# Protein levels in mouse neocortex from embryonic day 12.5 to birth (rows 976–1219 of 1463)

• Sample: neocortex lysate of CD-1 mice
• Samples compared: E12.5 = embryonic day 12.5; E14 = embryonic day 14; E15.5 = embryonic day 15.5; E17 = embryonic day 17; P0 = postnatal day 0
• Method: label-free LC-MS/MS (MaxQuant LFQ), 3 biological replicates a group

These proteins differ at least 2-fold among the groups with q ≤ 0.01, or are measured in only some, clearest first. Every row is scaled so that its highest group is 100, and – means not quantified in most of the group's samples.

Gene,Name,E12.5,E14,E15.5,E17,P0
Itfg1,T-cell immunomodulatory protein,32,54,80,92,100
Esf1,ESF1 homolog,100,60,34,42,–
Usp39,Ubiquitin carboxyl-terminal hydrolase 39,100,92,65,81,43
Pten,"Phosphatidylinositol 3,4,5-trisphosphate 3-phosphatase and dual-specificity protein phosphatase PTEN",51,43,72,76,100
Nup205,Nucleoporin 205,100,87,60,52,33
Grm5,Metabotropic glutamate receptor 5,–,–,45,28,100
Gpd2,"Glycerol-3-phosphate dehydrogenase, mitochondrial",49,41,67,77,100
Pds5a,Sister chromatid cohesion protein PDS5 homolog A,100,81,45,55,36
Septin6,Septin-6,48,40,70,100,100
Katnal1,Katanin p60 ATPase-containing subunit A-like 1,45,50,83,100,91
Tspyl4,Testis-specific Y-encoded-like protein 4,38,33,58,84,100
Wasf1,Actin-binding protein WASF1,40,34,73,92,100
Aldh18a1,Delta-1-pyrroline-5-carboxylate synthase,100,95,73,57,40
Orc3,Origin recognition complex subunit 3,100,94,53,43,39
Tpr,Nucleoprotein TPR,83,100,69,65,28
Gabpa,GA-binding protein alpha chain,92,100,71,61,47
Poglut2,Protein O-glucosyltransferase 2,100,78,53,46,40
Pdia5,Protein disulfide-isomerase A5,100,61,42,54,29
Ipo9,Importin-9,100,91,76,65,43
Atp2c1,Calcium-transporting ATPase type 2C member 1,28,99,94,100,85
Creld1,Protein disulfide isomerase Creld1,54,41,100,77,95
Arhgap35,Rho GTPase-activating protein 35,49,57,89,94,100
Dlg3,Disks large homolog 3,31,51,48,64,100
Tiam2,Rho guanine nucleotide exchange factor TIAM2,38,61,100,80,65
Lss,Lanosterol synthase,43,41,65,90,100
Arfgef3,Brefeldin A-inhibited guanine nucleotide-exchange protein 3,35,36,57,69,100
Xpo4,Exportin-4,100,90,50,39,44
Rpl13a,Large ribosomal subunit protein uL13,97,100,54,42,44
Pitpnm2,Membrane-associated phosphatidylinositol transfer protein 2,42,35,55,56,100
Mmtag2,Multiple myeloma tumor-associated protein 2 homolog,84,100,69,60,35
Mre11,Double-strand break repair protein MRE11,100,85,61,63,39
Rps6,Small ribosomal subunit protein eS6,79,100,59,55,32
Fhip1b,FHF complex subunit HOOK-interacting protein 1B,38,35,76,92,100
Insr,Insulin receptor,37,33,94,100,53
Wdr6,tRNA (34-2'-O)-methyltransferase regulator WDR6,100,72,41,37,45
Pafah1b3,Platelet-activating factor acetylhydrolase IB subunit alpha1,47,53,92,93,100
Pld3,5'-3' exonuclease PLD3,32,38,51,69,100
Gmip,GEM-interacting protein,37,34,83,100,93
Atg3,Ubiquitin-like-conjugating enzyme ATG3,43,52,81,74,100
Tm9sf4,Transmembrane 9 superfamily member 4,72,39,98,88,100
Dtx3,Probable E3 ubiquitin-protein ligase DTX3,40,56,69,83,100
Atad2,ATPase family AAA domain-containing protein 2,100,62,40,47,–
A2m,Alpha-2-macroglobulin-P,100,92,49,37,80
Wdr43,WD repeat-containing protein 43,100,94,66,67,42
Otx1,Homeobox protein OTX1,100,50,–,32,–
Pnp,Purine nucleoside phosphorylase,100,86,58,49,49
Pwp2,Periodic tryptophan protein 2 homolog,100,82,64,51,42
Mff,Mitochondrial fission factor,39,66,66,79,100
Acsl6,Long-chain-fatty-acid--CoA ligase 6,32,46,64,86,100
Akt3,RAC-gamma serine/threonine-protein kinase,48,70,91,85,100
Rab5c,Ras-related protein Rab-5C,38,43,49,62,100
Napg,Gamma-soluble NSF attachment protein,38,42,54,49,100
Rrs1,Ribosome biogenesis regulatory protein homolog,100,67,49,39,51
Ppm1a,Protein phosphatase 1A,45,58,88,86,100
Trap1,"Heat shock protein 75 kDa, mitochondrial",94,100,62,51,44
Sacm1l,Phosphatidylinositol-3-phosphatase SAC1,49,47,87,100,89
Rabgap1,Rab GTPase-activating protein 1,46,55,100,93,85
Arhgef1,Rho guanine nucleotide exchange factor 1,83,100,80,64,47
Utp15,U3 small nucleolar RNA-associated protein 15 homolog,100,74,46,60,39
Ehmt2,Histone-lysine N-methyltransferase EHMT2,100,62,69,55,40
G3bp1,Ras GTPase-activating protein-binding protein 1,99,100,70,64,47
Ca2,Carbonic anhydrase 2,100,89,44,51,54
Serpini1,Neuroserpin,46,62,85,89,100
Vps8,Vacuolar protein sorting-associated protein 8 homolog,43,30,59,60,100
Tbce,Tubulin-specific chaperone E,49,44,66,66,100
Vps45,Vacuolar protein sorting-associated protein 45,43,46,60,82,100
Exoc7,Exocyst complex component 7,44,52,77,81,100
Septin2,Septin-2,96,100,58,64,36
Prnp,Major prion protein,–,32,57,71,100
Cyrib,CYFIP-related Rac1 interactor B,48,44,65,67,100
Pc,"Pyruvate carboxylase, mitochondrial",46,54,85,79,100
Ak2,"Adenylate kinase 2, mitochondrial",100,79,70,67,46
Atp6v1e1,V-type proton ATPase subunit E 1,43,50,81,70,100
Myo5a,Unconventional myosin-Va,46,57,71,74,100
Fbxo30,F-box only protein 30,100,92,62,51,46
Dync2h1,Cytoplasmic dynein 2 heavy chain 1,96,100,53,49,32
Myl12a,"Myosin, light chain 12A, regulatory, non-sarcomeric",81,100,46,38,–
Rab11b,Ras-related protein Rab-11B,45,54,86,90,100
Add3,Gamma-adducin,100,68,36,41,49
Efnb2,Ephrin-B2,37,51,79,100,86
Rsl24d1,Probable ribosome biogenesis protein RLP24,100,71,35,32,–
Mark1,Serine/threonine-protein kinase MARK1,32,48,86,58,100
Nek9,Serine/threonine-protein kinase Nek9,94,100,57,57,41
Ints3,Integrator complex subunit 3,93,100,63,65,48
Pak6,Serine/threonine-protein kinase PAK 6,–,–,–,35,100
Ecpas,Proteasome adapter and scaffold protein ECM29,100,85,57,65,37
Cdk5rap3,CDK5 regulatory subunit-associated protein 3,96,100,58,61,39
Smc3,Structural maintenance of chromosomes protein 3,97,100,80,80,41
Srsf9,Serine/arginine-rich splicing factor 9,100,92,76,64,47
Rps11,Small ribosomal subunit protein uS17,100,66,40,48,52
Gyg1,Glycogenin-1,100,73,44,36,40
Reep5,Receptor expression-enhancing protein,33,–,58,59,100
Lrrc59,Leucine-rich repeat-containing protein 59,55,54,93,100,45
Nfia,Nuclear factor 1 A-type,46,100,67,52,28
Rps9,Small ribosomal subunit protein uS4,90,100,51,44,49
Heatr1,HEAT repeat-containing protein 1,100,69,45,53,46
Cfl1,Cofilin-1,49,46,59,64,100
Tfrc,Transferrin receptor protein 1,100,77,46,44,71
Gstm7,Glutathione S-transferase Mu 7,42,43,93,100,73
Limch1,LIM and calponin homology domains-containing protein 1,43,66,87,91,100
Psmg3,Proteasome assembly chaperone 3,93,100,62,60,40
Supt5h,Transcription elongation factor SPT5,85,99,100,62,33
Rpl22l1,Ribosomal protein eL22-like 1,96,100,34,54,–
Utp18,U3 small nucleolar RNA-associated protein 18 homolog,100,85,56,67,38
Synrg,Synergin gamma,48,50,81,86,100
Rad50,DNA repair protein RAD50,100,74,52,45,38
Chd7,Chromodomain-helicase-DNA-binding protein 7,100,41,–,–,–
Ankib1,Ankyrin repeat and IBR domain-containing protein 1,34,38,64,51,100
Nsd2,Histone-lysine N-methyltransferase NSD2,100,88,55,50,45
Rhot1,Mitochondrial Rho GTPase 1,43,46,85,96,100
Gatd1,Glutamine amidotransferase-like class 1 domain-containing protein 1,41,49,58,78,100
Atp6v1a,V-type proton ATPase catalytic subunit A,45,46,62,71,100
Unc119b,Protein unc-119 homolog B,100,90,64,52,44
Bsdc1,BSD domain-containing protein 1,58,39,68,75,100
Get1,Guided entry of tail-anchored proteins factor 1,41,39,79,87,100
Stat1,Signal transducer and activator of transcription 1,100,87,67,48,41
Trmt1l,tRNA (guanine(27)-N(2))-dimethyltransferase,100,49,29,36,–
Pdzd8,PDZ domain-containing protein 8,49,42,59,70,100
Rps21,Small ribosomal subunit protein eS21,100,87,59,50,35
Gab1,GRB2-associated-binding protein 1,78,100,75,58,44
Sptbn4,Spectrin beta chain,–,–,30,57,100
Exoc6b,Exocyst complex component 6B,44,48,83,100,88
Hpca,Neuron-specific calcium-binding protein hippocalcin,53,46,53,61,100
Arpc5,Actin-related protein 2/3 complex subunit 5,48,49,70,96,100
Slc2a1,"Solute carrier family 2, facilitated glucose transporter member 1",100,73,39,30,–
Sbf2,Myotubularin-related protein 13,38,47,76,64,100
Pacs1,Phosphofurin acidic cluster sorting protein 1,47,44,88,80,100
Pacs2,Phosphofurin acidic cluster sorting protein 2,46,44,63,64,100
Nif3l1,NIF3-like protein 1,75,32,59,83,100
Limd2,LIM domain-containing protein 2,100,86,58,47,41
Pick1,PRKCA-binding protein,40,–,64,84,100
Lrfn4,Leucine-rich repeat and fibronectin type-III domain-containing protein 4,–,–,46,61,100
Pold2,DNA polymerase delta subunit 2,100,96,66,56,39
Celf3,CUGBP Elav-like family member 3,36,46,70,74,100
Epb41l2,Band 4.1-like protein 2,100,78,47,56,45
Sec23b,Protein transport protein Sec23B,95,100,63,58,37
Pofut1,GDP-fucose protein O-fucosyltransferase 1,96,100,57,59,38
Gabrg2,Gamma-aminobutyric acid receptor subunit gamma-2,–,–,45,35,100
Rpl18,Large ribosomal subunit protein eL18,88,100,55,57,33
Prdx6,Peroxiredoxin-6,100,83,72,72,46
Agk,"Acylglycerol kinase, mitochondrial",43,53,93,87,100
Ptges3,Prostaglandin E synthase 3,88,100,65,66,46
Add1,Alpha-adducin,46,50,72,73,100
Anxa5,Annexin A5,100,85,53,49,67
Acat1,"Acetyl-CoA acetyltransferase, mitochondrial",46,70,92,92,100
Tbc1d10b,TBC1 domain family member 10B,45,50,82,92,100
Ralgapa1,Ral GTPase-activating protein subunit alpha-1,56,44,63,65,100
Rab11fip2,Rab11 family-interacting protein 2,40,50,72,77,100
Camk4,Calcium/calmodulin-dependent protein kinase type IV,–,–,–,31,100
Arf1,ADP-ribosylation factor 1,44,40,53,62,100
Nolc1,Nucleolar and coiled-body phosphoprotein 1,100,69,51,48,44
Map4k3,Mitogen-activated protein kinase kinase kinase kinase 3,51,42,72,72,100
Vps11,Vacuolar protein sorting-associated protein 11 homolog,49,46,76,85,100
Dtd2,D-aminoacyl-tRNA deacylase 2,100,74,33,44,–
Ints7,Integrator complex subunit 7,100,83,33,55,60
Atp6v1f,V-type proton ATPase subunit F,42,33,48,63,100
Aif1l,Allograft inflammatory factor 1-like,100,96,40,43,–
Kdm3a,Lysine-specific demethylase 3A,100,94,44,46,–
Parp1,Poly [ADP-ribose] polymerase 1,90,100,81,79,47
Ctif,CBP80/20-dependent translation initiation factor,48,53,95,92,100
Hpcal4,Hippocalcin-like protein 4,–,–,–,38,100
Cenpv,Centromere protein V,39,51,79,100,98
Ggps1,Geranylgeranyl pyrophosphate synthase,46,56,80,79,100
Tgfbrap1,Transforming growth factor-beta receptor-associated protein 1,38,33,51,73,100
Usp46,Ubiquitin carboxyl-terminal hydrolase 46,46,43,60,53,100
Cul9,Cullin-9,100,56,37,51,84
Noc2l,Nucleolar complex protein 2 homolog,100,81,46,53,40
Ezr,Ezrin,84,100,92,88,44
Pcm1,Pericentriolar material 1 protein,100,85,49,52,49
Vps18,Vacuolar protein sorting-associated protein 18 homolog,47,43,71,87,100
Sez6,Seizure protein 6,37,58,66,64,100
Pals2,Protein PALS2,51,47,52,55,100
Micos13,MICOS complex subunit MIC13,45,47,60,67,100
Nip7,60S ribosome subunit biogenesis protein NIP7 homolog,100,79,44,54,44
Rrp12,RRP12-like protein,100,84,47,51,60
Pfkm,"ATP-dependent 6-phosphofructokinase, muscle type",48,58,96,82,100
Apom,Apolipoprotein M,100,44,–,–,–
Qki,KH domain-containing RNA-binding protein QKI,98,100,55,47,62
Lbr,Delta(14)-sterol reductase LBR,100,73,83,81,33
5031439G07Rik,Uncharacterized protein KIAA0930 homolog,38,46,78,77,100
Hagh,"Hydroxyacylglutathione hydrolase, mitochondrial",51,47,79,85,100
Prpf40b,Pre-mRNA-processing factor 40 homolog B,44,45,80,85,100
Clip3,CAP-Gly domain-containing linker protein 3,41,52,86,100,96
Lonp2,"Lon protease homolog 2, peroxisomal",39,39,55,56,100
Lims1,LIM and senescent cell antigen-like-containing domain protein,100,75,48,48,38
Rpl13,Large ribosomal subunit protein eL13,100,92,64,46,53
Rpl18a,Large ribosomal subunit protein eL20,100,87,52,46,41
Ndn,Necdin,100,75,47,53,55
Ndrg3,Protein NDRG3,47,59,66,77,100
Pacsin1,Protein kinase C and casein kinase substrate in neurons protein 1,–,–,43,38,100
Prkaca,cAMP-dependent protein kinase catalytic subunit alpha,45,49,56,64,100
Commd8,COMM domain-containing protein 8,37,100,33,56,69
Pcdh7,Protocadherin 7,–,32,–,74,100
Pgd,"6-phosphogluconate dehydrogenase, decarboxylating",100,95,75,65,49
Plod3,Multifunctional procollagen lysine hydroxylase and glycosyltransferase LH3,100,58,40,41,–
Scube1,"Signal peptide, CUB and EGF-like domain-containing protein 1",–,–,45,66,100
Kpna4,Importin subunit alpha-3,100,84,58,61,49
Pik3ca,"Phosphatidylinositol 4,5-bisphosphate 3-kinase catalytic subunit alpha isoform",53,43,81,100,82
Scaf1,"Splicing factor, arginine/serine-rich 19",53,43,82,79,100
Hip1,Huntingtin-interacting protein 1,100,99,42,65,40
Snx1,Sorting nexin-1,86,100,70,64,45
Ndufb8,"NADH dehydrogenase [ubiquinone] 1 beta subcomplex subunit 8, mitochondrial",33,43,61,100,72
Scamp5,Secretory carrier-associated membrane protein 5,–,–,39,47,100
Cul4b,Cullin-4B,100,86,56,52,43
Ferry3,FERRY endosomal RAB5 effector complex subunit 3,41,42,56,80,100
Ppp2r5e,Serine/threonine-protein phosphatase 2A 56 kDa regulatory subunit epsilon isoform,52,48,67,74,100
Vdac2,Non-selective voltage-gated ion channel VDAC2,43,58,81,66,100
Far1,Fatty acyl-CoA reductase 1,100,84,47,41,38
Pak1,Serine/threonine-protein kinase PAK 1,45,46,68,97,100
Nle1,Notchless protein homolog 1,100,89,66,57,41
Mrfap1,MORF4 family-associated protein 1,100,75,44,53,46
Lancl2,LanC-like protein 2,41,56,51,92,100
Celf5,"CUGBP, Elav-like family member 5",36,–,54,81,100
Lsm2,U6 snRNA-associated Sm-like protein LSm2,96,100,68,82,49
Irs1,Insulin receptor substrate 1,100,94,–,37,–
Lrsam1,E3 ubiquitin-protein ligase LRSAM1,38,50,75,81,100
Fbxl18,F-box and leucine-rich repeat protein 18,55,39,67,84,100
Rmdn3,Regulator of microtubule dynamics protein 3,47,51,89,83,100
Amer2,APC membrane recruitment protein 2,42,53,87,83,100
Carnmt1,Carnosine N-methyltransferase,100,56,38,–,–
Cat,Catalase,100,98,60,46,48
Calu,Calumenin,72,100,56,48,35
Ngef,Ephexin-1,–,–,–,36,100
Mvb12b,Multivesicular body subunit 12B,50,69,100,95,94
Dcc,Netrin receptor DCC,75,100,84,95,49
Klc4,Kinesin light chain 4,80,100,95,70,41
Sbf1,Myotubularin-related protein 5,48,58,82,100,89
Hsd17b12,Very-long-chain 3-oxoacyl-CoA reductase,72,47,100,96,85
Rpl6,Large ribosomal subunit protein eL6,85,100,42,55,38
Rpl7,Large ribosomal subunit protein uL30,85,100,44,37,45
Ptprs,Receptor-type tyrosine-protein phosphatase S,42,75,79,95,100
Tubgcp2,Gamma-tubulin complex component 2,100,98,78,68,44
Bud31,Protein BUD31 homolog,100,96,70,72,50
Cstf1,Cleavage stimulation factor subunit 1,68,100,61,68,42
Caskin1,Caskin-1,–,–,46,50,100
Marcksl1,MARCKS-related protein,41,52,72,69,100
Arhgef40,Rho guanine nucleotide exchange factor 40,100,94,60,50,47
Rpl36,Large ribosomal subunit protein eL36,94,100,72,59,45
Dnttip2,Deoxynucleotidyltransferase terminal-interacting protein 2,100,90,54,46,53
Smc5,Structural maintenance of chromosomes protein 5,100,73,54,45,46
Rpl23,Large ribosomal subunit protein uL14,100,87,48,57,44
Rprd1b,Regulation of nuclear pre-mRNA domain-containing protein 1B,99,100,77,77,50
Map4,Microtubule-associated protein 4,48,46,65,73,100
Gaa,Lysosomal alpha-glucosidase,39,52,56,54,100